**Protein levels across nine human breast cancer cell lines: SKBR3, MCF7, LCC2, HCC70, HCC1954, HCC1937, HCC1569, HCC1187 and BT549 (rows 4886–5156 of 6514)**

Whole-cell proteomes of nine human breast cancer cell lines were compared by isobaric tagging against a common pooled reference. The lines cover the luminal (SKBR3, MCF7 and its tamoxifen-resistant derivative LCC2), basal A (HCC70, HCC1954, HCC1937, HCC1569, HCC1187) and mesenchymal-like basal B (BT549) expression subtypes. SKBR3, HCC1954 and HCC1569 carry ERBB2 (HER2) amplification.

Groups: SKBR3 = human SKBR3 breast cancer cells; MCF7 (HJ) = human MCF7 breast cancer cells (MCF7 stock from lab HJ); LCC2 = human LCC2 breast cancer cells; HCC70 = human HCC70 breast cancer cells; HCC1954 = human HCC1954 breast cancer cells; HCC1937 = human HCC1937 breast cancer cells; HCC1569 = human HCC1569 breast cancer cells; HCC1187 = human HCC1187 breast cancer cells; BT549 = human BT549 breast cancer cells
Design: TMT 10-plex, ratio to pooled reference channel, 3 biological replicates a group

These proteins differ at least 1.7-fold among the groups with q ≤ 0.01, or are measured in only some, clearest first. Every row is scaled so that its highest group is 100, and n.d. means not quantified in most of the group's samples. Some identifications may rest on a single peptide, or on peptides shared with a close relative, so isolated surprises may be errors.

gene	description	SKBR3	MCF7 (HJ)	LCC2	HCC70	HCC1954	HCC1937	HCC1569	HCC1187	BT549
CHST10	Carbohydrate sulfotransferase 10	40	62	65	48	47	55	100	79	70
AGO1	Protein argonaute-1	58	83	52	100	79	62	93	75	57
SRPK1	SRSF protein kinase 1	56	57	70	62	86	77	62	100	74
ORMDL3	ORM1-like protein 3	28	24	20	25	100	20	29	26	25
PMPCA	Mitochondrial-processing peptidase subunit alpha	100	89	90	78	82	55	94	73	90
SMAD1	Mothers against decapentaplegic homolog 1	44	41	39	47	33	40	41	100	48
ANP32A	Acidic leucine-rich nuclear phosphoprotein 32 family member A	68	87	83	82	83	76	100	80	54
PTS	6-pyruvoyl tetrahydrobiopterin synthase	80	52	46	61	67	95	55	100	53
BIRC6	Dual E2 ubiquitin-conjugating enzyme/E3 ubiquitin-protein ligase BIRC6	100	82	74	63	70	67	63	57	56
TRAF4	TNF receptor-associated factor 4	100	58	62	68	76	67	50	87	49
GNA11	Guanine nucleotide-binding protein subunit alpha-11	81	62	37	68	77	69	63	71	100
PLPBP	Pyridoxal phosphate homeostasis protein	60	82	67	50	56	54	100	61	95
LYPLA2	Acyl-protein thioesterase 2	86	63	58	100	79	60	57	76	68
FANCD2	Fanconi anemia group D2 protein	67	100	85	94	89	71	60	57	78
AKAP11	A-kinase anchor protein 11	64	83	91	57	73	76	60	88	100
RNASET2	Ribonuclease T2	100	93	62	68	48	44	70	53	35
GRIPAP1	GRIP1-associated protein 1	70	95	100	55	78	68	62	58	81
DMD	Dystrophin	92	45	53	72	94	53	60	75	100
CNNM4	Metal transporter CNNM4	96	87	81	88	86	78	100	81	49
TBC1D20	TBC1 domain family member 20	91	58	51	62	56	71	100	81	78
CLASP1	CLIP-associating protein 1	56	70	70	64	91	64	100	84	75
SNX8	Sorting nexin-8	79	79	55	90	98	100	61	86	99
HPS4	BLOC-3 complex member HPS4	49	61	100	74	83	76	87	56	72
GFPT1	Glutamine--fructose-6-phosphate aminotransferase [isomerizing] 1	91	75	88	100	76	74	83	69	55
WASHC4	WASH complex subunit 4	88	98	100	74	73	64	93	57	94
CDK1	Cyclin-dependent kinase 1	69	58	62	67	71	55	71	100	78
AKAP17A	A-kinase anchor protein 17A	87	84	69	52	89	75	87	83	100
BYSL	Bystin	75	57	70	50	82	73	92	100	77
PIR	Pirin	56	96	92	94	58	100	97	65	69
M6PR	Cation-dependent mannose-6-phosphate receptor	69	64	60	65	78	86	56	73	100
PLA2G6	85/88 kDa calcium-independent phospholipase A2	80	36	44	45	39	45	100	33	58
SLC25A36	Solute carrier family 25 member 36	50	79	100	47	58	70	63	56	67
PRMT2	Protein arginine N-methyltransferase 2	36	42	39	49	36	49	100	78	59
ABCC10	ATP-binding cassette sub-family C member 10	62	58	62	66	71	100	47	50	56
ULK3	Serine/threonine-protein kinase ULK3	59	100	64	94	57	47	42	71	55
ENTPD2	Ectonucleoside triphosphate diphosphohydrolase 2	64	58	65	71	43	52	100	74	45
BIRC5	Baculoviral IAP repeat-containing protein 5	48	56	57	71	100	75	90	71	87
DNAJC5	DnaJ homolog subfamily C member 5	100	89	54	78	56	76	68	63	70
EPHA7	Ephrin type-A receptor 7	30	100	23	36	31	29	31	28	61
TST	Thiosulfate sulfurtransferase	73	100	79	69	59	73	58	54	76
SNAP23	Synaptosomal-associated protein 23	94	55	70	86	78	77	67	100	91
SCO2	SCO2 cytochrome c oxidase assembly protein	100	48	61	47	49	47	70	59	82
KCTD1	BTB/POZ domain-containing protein KCTD1	71	53	51	86	80	87	61	100	90
IRF2BPL	Probable E3 ubiquitin-protein ligase IRF2BPL	61	100	63	84	62	60	83	95	55
DRG1	Developmentally-regulated GTP-binding protein 1	69	80	75	77	73	100	83	62	55
RFC1	Replication factor C subunit 1	55	84	89	74	88	81	93	87	100
CBX3	Chromobox protein homolog 3	72	100	71	80	66	70	65	73	54
SYAP1	Synapse-associated protein 1	75	100	85	69	90	78	68	55	72
FLOT2	Flotillin-2	67	86	74	100	95	77	87	56	67
ATF6	Cyclic AMP-dependent transcription factor ATF-6 alpha	46	50	54	74	81	85	87	96	100
HOMER1	Homer protein homolog 1	100	88	77	51	74	84	98	66	69
CARMIL1	F-actin-uncapping protein LRRC16A	74	87	75	92	78	100	56	92	66
NEK3	Serine/threonine-protein kinase Nek3	65	66	81	59	61	48	66	99	100
DAXX	Death domain-associated protein 6	56	62	63	69	82	76	69	82	100
DIP2C	Disco-interacting protein 2 homolog C	60	100	57	46	40	54	52	91	52
GFM2	Ribosome-releasing factor 2, mitochondrial	82	71	76	65	62	71	100	52	66
GATSL2	GATS protein-like 2	55	98	73	59	45	44	57	100	52
TRAF3IP1	TRAF3-interacting protein 1	79	88	97	69	72	51	100	60	75
GCC1	GRIP and coiled-coil domain-containing protein 1	100	74	57	66	66	57	61	65	56
NUDT9	ADP-ribose pyrophosphatase, mitochondrial	100	73	73	64	75	69	66	55	62
ARSB	Arylsulfatase B	50	59	62	53	71	57	100	81	69
ILVBL	2-hydroxyacyl-CoA lyase 2	100	74	79	53	69	75	69	86	67
IL17RB	Interleukin-17 receptor B	37	52	100	66	47	68	82	71	34
PGRMC1	Membrane-associated progesterone receptor component 1	100	66	60	87	64	60	57	78	66
TRMT6	tRNA (adenine(58)-N(1))-methyltransferase non-catalytic subunit TRM6	83	57	62	66	81	100	96	94	74
GRSF1	G-rich sequence factor 1	82	65	72	55	100	61	66	63	73
DUSP23	Dual specificity protein phosphatase 23	64	63	90	100	85	65	91	63	51
OPA1	Dynamin-like GTPase OPA1, mitochondrial	100	77	75	73	70	80	57	59	56
ARL6	ADP-ribosylation factor-like protein 6	62	60	59	60	67	40	100	56	83
FKBP15	FK506-binding protein 15	75	100	75	87	67	89	55	76	69
METTL26	Methyltransferase-like 26	96	100	98	80	61	58	56	74	59
ADAR	Double-stranded RNA-specific adenosine deaminase	97	64	76	75	81	56	73	100	72
CDS2	Phosphatidate cytidylyltransferase 2	62	56	46	52	60	67	100	86	67
NAGK	N-acetyl-D-glucosamine kinase	84	83	62	100	67	62	57	75	61
TRAF6	TNF receptor-associated factor 6	87	67	71	50	67	66	55	100	58
SNIP1	Smad nuclear-interacting protein 1	54	65	58	66	70	53	76	100	74
ATP13A1	Endoplasmic reticulum transmembrane helix translocase	58	91	66	69	69	57	62	100	65
MAN1B1	Endoplasmic reticulum mannosyl-oligosaccharide 1,2-alpha-mannosidase	75	85	57	100	59	75	85	67	96
ASH2L	Set1/Ash2 histone methyltransferase complex subunit ASH2	57	80	76	57	58	58	100	77	65
ELOVL1	Very long chain fatty acid elongase 1	71	54	46	100	52	60	71	72	83
HAUS6	HAUS augmin-like complex subunit 6	57	63	68	88	73	74	68	100	97
TSPYL1	Testis-specific Y-encoded-like protein 1	56	73	73	65	70	99	49	51	100
KAT2B	Histone acetyltransferase KAT2B	71	93	52	66	40	59	72	50	100
CHMP2A	Charged multivesicular body protein 2a	79	100	54	68	53	65	65	71	64
HPCAL1	Hippocalcin-like protein 1	80	62	73	80	74	96	54	100	84
NDUFA9	NADH dehydrogenase [ubiquinone] 1 alpha subcomplex subunit 9, mitochondrial	100	64	74	54	66	61	64	59	57
NDUFAF7	Protein arginine methyltransferase NDUFAF7, mitochondrial	77	75	78	70	64	53	100	69	66
IRS2	Insulin receptor substrate 2	38	68	54	43	100	98	62	42	56
PEX3	Peroxisomal biogenesis factor 3	100	70	80	76	55	56	56	64	71
KIF23	Kinesin-like protein KIF23	63	73	72	84	100	81	99	57	91
CTNNBIP1	Beta-catenin-interacting protein 1	52	81	63	70	54	53	42	100	49
MRPS25	Small ribosomal subunit protein mS25	100	62	61	50	57	58	54	52	56
ECI1	Enoyl-CoA delta isomerase 1, mitochondrial	100	90	77	90	64	81	71	67	57
PJA2	E3 ubiquitin-protein ligase Praja-2	60	49	56	54	76	58	67	93	100
EXO1	Exonuclease 1	55	51	62	73	73	100	78	65	63
PWP1	Periodic tryptophan protein 1 homolog	54	74	100	56	71	76	77	79	94
TTC27	Tetratricopeptide repeat protein 27	60	75	89	61	84	100	54	70	67
RRP9	U3 small nucleolar RNA-interacting protein 2	72	57	65	66	85	100	82	62	86
UBXN7	UBX domain-containing protein 7	61	75	75	80	69	100	62	70	54
ETFRF1	Electron transfer flavoprotein regulatory factor 1	72	96	91	100	47	76	60	70	66
DAPK3	Death-associated protein kinase 3	69	69	53	98	100	97	66	88	85
DGAT1	diacylglycerol O-acyltransferase 1	72	42	39	60	48	75	100	53	68
GNB2	Guanine nucleotide-binding protein G(I)/G(S)/G(T) subunit beta-2	97	100	71	81	74	57	92	69	71
MANBA	Beta-mannosidase	70	68	100	92	61	59	60	56	54
PHLDA3	Pleckstrin homology-like domain family A member 3	51	93	55	87	100	72	41	55	52
CENPM	Centromere protein M	49	50	48	66	48	53	100	47	62
UQCRC2	Cytochrome b-c1 complex subunit 2, mitochondrial	100	80	87	80	55	79	69	68	68
SBF1	Myotubularin-related protein 5	93	67	68	82	57	62	100	77	64
FER	Tyrosine-protein kinase Fer	48	68	62	66	68	67	100	64	91
GMPS	GMP synthase [glutamine-hydrolyzing]	81	65	72	73	58	100	85	57	58
CTU2	Cytoplasmic tRNA 2-thiolation protein 2	50	100	95	72	82	76	63	62	61
CHMP1B	Charged multivesicular body protein 1b	56	86	95	76	75	80	81	100	69
SNX4	Sorting nexin-4	94	94	54	100	90	96	82	67	90
JMJD4	2-oxoglutarate and iron-dependent oxygenase JMJD4	87	42	60	51	64	62	100	75	57
POLR1F	DNA-directed RNA polymerase I subunit RPA43	99	52	61	74	85	100	78	71	89
BTF3	Transcription factor BTF3	82	85	100	50	100	80	80	57	76
TRIB3	Tribbles homolog 3	96	48	49	100	45	92	55	41	51
PIGA	Phosphatidylinositol N-acetylglucosaminyltransferase subunit A	68	72	74	80	100	68	95	55	89
FAM76A	Protein FAM76A	68	61	51	100	65	58	94	72	81
LANCL2	LanC-like protein 2	100	70	54	74	69	65	60	85	60
RANGRF	Ran guanine nucleotide release factor	84	40	49	42	78	49	44	50	100
BEND7	BEN domain-containing protein 7	27	41	25	35	43	41	32	100	37
KIAA0232	Uncharacterized protein KIAA0232	100	82	99	47	65	50	54	63	70
IDUA	Alpha-L-iduronidase	47	100	48	56	44	54	90	77	48
SARDH	Sarcosine dehydrogenase, mitochondrial	44	38	51	36	34	46	100	35	40
INCENP	Inner centromere protein	57	62	63	79	100	76	85	80	88
ZNF692	Zinc finger protein 692	100	68	89	51	50	52	73	89	43
ATG5	Autophagy protein 5	96	95	95	93	95	69	73	55	100
SNX6	Sorting nexin-6	77	100	88	80	82	70	56	63	81
RANBP10	Ran-binding protein 10	53	68	59	78	76	100	51	57	57
ZNF197	Zinc finger protein 197	30	49	28	44	34	36	60	47	100
GPS2	G protein pathway suppressor 2	71	65	65	70	75	75	100	82	50
WBP4	WW domain-binding protein 4	67	78	100	53	71	63	61	65	66
CRYZ	Quinone oxidoreductase	100	64	76	84	78	55	72	77	70
NR2C2	Nuclear receptor subfamily 2 group C member 2	57	59	74	100	62	60	67	71	57
INTS8	Integrator complex subunit 8	54	84	75	75	80	67	78	100	74
RNF13	E3 ubiquitin-protein ligase RNF13	50	68	100	62	62	75	82	54	81
YY1AP1	YY1-associated protein 1	59	58	54	100	55	60	75	75	55
RASEF	Ras and EF-hand domain-containing protein	100	64	83	76	74	61	41	50	45
PLK1	Serine/threonine-protein kinase PLK1	52	54	71	76	100	77	65	60	70
PRKAR1A	cAMP-dependent protein kinase type I-alpha regulatory subunit	63	76	56	70	68	100	91	84	79
SYNGR3	Synaptogyrin-3	96	94	53	43	58	47	34	34	100
PCYOX1	Prenylcysteine oxidase 1	87	100	66	83	65	67	66	83	55
WDR55	WD repeat-containing protein 55	100	55	56	50	52	62	56	54	68
ACKR2	Atypical chemokine receptor 2	33	27	22	49	100	48	35	42	33
PDCD2L	Programmed cell death protein 2-like	74	64	64	60	94	100	55	70	51
VTI1B	Vesicle transport through interaction with t-SNAREs homolog 1B	95	100	89	57	63	59	60	63	73
ARMC10	Armadillo repeat-containing protein 10	96	100	77	80	59	52	73	67	60
CRKL	Crk-like protein	57	58	72	59	100	70	81	65	66
EIF2A	Eukaryotic translation initiation factor 2A	60	62	82	69	72	100	63	56	63
TAF15	TATA-binding protein-associated factor 2N	56	74	85	75	96	88	80	100	68
ATP5F1A	ATP synthase F(1) complex subunit alpha, mitochondrial	100	78	85	66	71	55	82	70	79
RLIG1	RNA ligase 1	100	72	99	68	79	68	56	87	79
INTS6L	Integrator complex subunit 6-like	59	73	100	70	75	55	44	67	74
BORA	Protein aurora borealis	58	45	53	65	87	100	59	58	68
ZNF362	Zinc finger protein 362	33	66	52	70	49	50	75	100	42
FAM162A	Protein FAM162A	76	66	74	68	49	53	100	51	84
XRN1	5'-3' exoribonuclease 1	91	64	68	85	70	68	100	57	61
DHX38	Pre-mRNA-splicing factor ATP-dependent RNA helicase PRP16	57	80	100	91	94	91	69	71	65
RHOQ	Rho-related GTP-binding protein RhoQ	64	68	81	54	57	44	100	59	98
C5orf34	Uncharacterized protein C5orf34	63	36	54	47	81	100	41	54	92
MAN2B2	Epididymis-specific alpha-mannosidase	100	94	97	68	72	66	56	63	54
WASHC5	WASH complex subunit 5	93	94	100	75	76	73	94	55	90
TMEM102	Transmembrane protein 102	100	80	95	79	56	64	50	76	61
TLE5	TLE family member 5	100	67	74	58	47	46	90	83	47
MEX3C	RNA-binding E3 ubiquitin-protein ligase MEX3C	46	66	64	63	58	53	72	100	74
ZBTB33	Transcriptional regulator Kaiso	70	80	81	58	84	55	81	100	88
DDX54	ATP-dependent RNA helicase DDX54	97	100	96	57	93	88	77	76	90
CNST	Consortin	50	50	51	81	52	56	100	59	61
TDP2	Tyrosyl-DNA phosphodiesterase 2	74	59	58	55	64	64	62	100	67
PIGU	GPI-anchor transamidase component PIGU	100	59	57	62	49	66	93	47	64
FAM124A	Protein FAM124A	56	25	30	30	32	35	39	100	30
TBC1D24	TBC1 domain family member 24	100	50	48	69	48	42	41	60	47
PPP1R15B	Protein phosphatase 1 regulatory subunit 15B	57	79	100	61	66	57	51	51	50
PGLS	6-phosphogluconolactonase	70	72	70	92	79	100	80	96	57
VRK1	Serine/threonine-protein kinase VRK1	57	91	100	84	87	76	60	90	71
DGKZ	Diacylglycerol kinase zeta	100	79	72	62	57	55	59	90	48
TMEM132A	Transmembrane protein 132A	90	50	58	88	76	70	81	93	100
MRPL21	Large ribosomal subunit protein bL21m	100	70	77	59	59	53	64	62	56
ABITRAM	Protein Abitram	88	56	60	75	80	64	100	54	48
SENP7	Sentrin-specific protease 7	47	96	73	69	61	50	100	60	64
AFG3L2	Mitochondrial inner membrane m-AAA protease component AFG3L2	90	57	72	60	71	73	70	100	65
THADA	tRNA (32-2'-O)-methyltransferase regulator THADA	77	84	100	71	80	85	56	58	72
DNAL1	Dynein axonemal light chain 1	47	88	81	62	63	66	79	54	100
TMEM41A	Transmembrane protein 41A	58	55	51	67	81	100	60	55	51
TUFM	Elongation factor Tu, mitochondrial	100	65	69	63	57	61	56	65	57
ATP6AP1	V-type proton ATPase subunit S1	62	70	72	74	66	59	56	58	100
PRELID1	PRELI domain-containing protein 1, mitochondrial	85	64	100	48	94	60	61	51	65
ING1	Inhibitor of growth protein 1	71	72	50	76	69	64	68	100	79
TXLNG	Gamma-taxilin	72	83	91	63	100	68	92	57	72
FBXL18	F-box/LRR-repeat protein 18	100	67	57	89	64	83	54	68	59
TNPO1	Transportin-1	77	64	64	56	79	71	63	84	100
KCTD21	BTB/POZ domain-containing protein KCTD21	53	77	52	43	57	47	47	100	42
NUDCD2	NudC domain-containing protein 2	57	81	86	59	57	100	55	59	89
RSPRY1	RING finger and SPRY domain-containing protein 1	58	59	53	81	92	78	50	89	100
CYP20A1	Cytochrome P450 20A1	72	93	88	74	54	100	93	55	76
EMC3	ER membrane protein complex subunit 3	46	90	79	69	91	91	58	73	100
ZHX3	Zinc fingers and homeoboxes protein 3	69	100	99	57	51	63	95	50	52
NEDD1	Protein NEDD1	70	82	100	66	65	67	56	71	63
FAM32A	Protein FAM32A	51	69	70	72	59	54	49	100	55
LGMN	Legumain	81	57	65	100	73	82	89	93	55
NPTN	Neuroplastin	56	60	67	89	82	85	100	59	79
NFU1	NFU1 iron-sulfur cluster scaffold homolog, mitochondrial	95	90	49	59	69	88	100	63	58
CASP8	Caspase-8	100	58	77	91	80	89	57	65	83
RAI1	Retinoic acid-induced protein 1	61	100	78	65	65	62	61	61	56
HEATR5A	HEAT repeat-containing protein 5A	96	75	76	100	87	80	56	74	85
TRIM27	Zinc finger protein RFP	69	52	82	54	64	61	100	75	59
ZMYM1	Zinc finger MYM-type protein 1	57	60	65	66	76	79	87	84	100
SCAI	Protein SCAI	76	96	73	65	72	50	58	100	59
ATG9A	Autophagy-related protein 9A	73	78	76	84	68	56	58	77	100
NEK2	Serine/threonine-protein kinase Nek2	70	43	66	81	100	86	68	63	81
HSP90AB1	Heat shock protein HSP 90-beta	69	67	82	56	79	82	100	63	66
PSMC3IP	Homologous-pairing protein 2 homolog	43	87	100	63	92	70	87	54	59
MT-ND2	NADH-ubiquinone oxidoreductase chain 2	100	54	73	50	66	48	69	67	58
TRAK2	Trafficking kinesin-binding protein 2	45	100	81	60	59	70	69	59	90
PTPRU	Receptor-type tyrosine-protein phosphatase U	60	48	46	78	49	63	100	41	46
APPL1	DCC-interacting protein 13-alpha	100	56	67	59	71	67	77	67	59
SLC23A2	Solute carrier family 23 member 2	51	45	47	61	74	100	62	88	68
MBOAT1	Membrane-bound glycerophospholipid O-acyltransferase 1	37	100	51	99	39	62	49	47	49
NKIRAS2	NF-kappa-B inhibitor-interacting Ras-like protein 2	100	73	79	71	54	50	50	62	41
SLC33A1	Acetyl-coenzyme A transporter 1	100	55	63	74	58	97	74	57	68
CEP20	Centrosomal protein 20	48	54	57	48	59	84	69	75	100
POMT2	Protein O-mannosyl-transferase 2	73	100	58	60	52	54	48	67	57
UCK2	Uridine-cytidine kinase 2	71	55	86	73	100	99	90	82	87
LLPH	Protein LLP homolog	82	100	97	54	75	82	71	67	85
FLAD1	FAD synthase	99	59	61	75	75	55	63	100	65
TOR1B	Torsin-1B	80	80	50	63	80	67	58	53	100
LZTR1	Leucine-zipper-like transcriptional regulator 1	85	49	57	62	100	71	73	75	81
KCTD14	BTB/POZ domain-containing protein KCTD14	34	32	36	36	36	54	100	33	39
TNRC6B	Trinucleotide repeat-containing gene 6B protein	68	57	68	90	70	94	93	100	76
SH3GLB1	Endophilin-B1	88	56	60	100	76	87	66	64	98
GGA1	ADP-ribosylation factor-binding protein GGA1	90	69	72	99	57	68	100	83	69
SAE1	SUMO-activating enzyme subunit 1	76	100	84	77	87	71	57	96	67
MCU	Calcium uniporter protein, mitochondrial	100	56	54	76	58	63	52	57	66
TIMM22	Mitochondrial import inner membrane translocase subunit Tim22	100	70	95	51	66	61	54	55	81
WDFY3	WD repeat and FYVE domain-containing protein 3	100	67	68	57	70	59	74	78	59
MKRN2	E3 ubiquitin-protein ligase makorin-2	48	56	73	52	74	100	57	56	77
MRPL28	Large ribosomal subunit protein bL28m	100	65	79	58	71	57	71	64	64
ATP5PD	ATP synthase peripheral stalk subunit d, mitochondrial	100	80	86	67	70	56	84	66	76
ATP5PO	ATP synthase peripheral stalk subunit OSCP, mitochondrial	100	80	81	68	71	55	84	70	76
TMCC3	Transmembrane and coiled-coil domain protein 3	100	50	48	59	69	74	57	43	82
TRIP11	Thyroid receptor-interacting protein 11	74	85	81	100	77	89	55	83	81
HIVEP2	Transcription factor HIVEP2	100	49	49	59	54	59	60	64	75
SLC7A11	Cystine/glutamate transporter	46	39	67	78	66	84	58	44	100
SYT15	Synaptotagmin-15	100	21	24	21	21	18	21	25	41
TTF2	Transcription termination factor 2	73	84	100	80	66	85	54	60	88
KLHL22	Kelch-like protein 22	47	77	100	65	72	57	68	100	92
DVL1	Segment polarity protein dishevelled homolog DVL-1	63	55	43	82	100	50	56	91	66
RTCB	RNA-splicing ligase RtcB homolog	87	92	100	80	56	81	87	77	72
BLTP3A	Bridge-like lipid transfer protein family member 3A	85	69	93	65	60	82	54	100	77
ALS2	Alsin	77	70	78	58	52	77	57	67	100
RETREG3	Reticulophagy regulator 3	67	86	72	83	85	62	54	100	73
MORC3	MORC family CW-type zinc finger protein 3	60	65	57	61	100	59	77	69	69
VHL	von Hippel-Lindau disease tumor suppressor	51	71	70	60	47	63	47	63	100
GPKOW	G-patch domain and KOW motifs-containing protein	71	79	82	57	93	71	100	65	83
IST1	IST1 homolog	64	100	89	86	79	77	57	80	65
SLC39A11	Zinc transporter ZIP11	100	88	66	92	67	57	61	64	42
ZDHHC6	Palmitoyltransferase ZDHHC6	62	71	47	97	92	80	57	100	64
HTATIP2	Protein HTATIP2	57	98	80	100	70	78	92	77	75
EXTL3	Exostosin-like 3	52	53	48	58	58	69	80	94	100
BCAP31	B-cell receptor-associated protein 31	66	94	75	86	77	57	84	74	100
UBA5	Ubiquitin-like modifier-activating enzyme 5	78	74	66	100	69	77	79	67	56
PANK3	Pantothenate kinase 3	81	62	96	55	79	85	70	87	100
SPON1	Spondin-1	33	25	23	45	29	28	100	51	28
TFE3	Transcription factor E3	49	60	72	44	65	51	70	60	100
PRMT3	Protein arginine N-methyltransferase 3	92	79	100	56	88	95	74	80	56
CCNT2	Cyclin-T2	79	100	98	83	88	68	57	64	56
PHAX	Phosphorylated adapter RNA export protein	70	74	74	56	81	90	82	71	100
RNF25	E3 ubiquitin-protein ligase RNF25	64	82	100	56	68	57	59	71	85
RASA2	Ras GTPase-activating protein 2	84	57	59	100	79	72	78	71	79
RPL22L1	Ribosomal protein eL22-like	32	38	43	29	35	35	100	28	37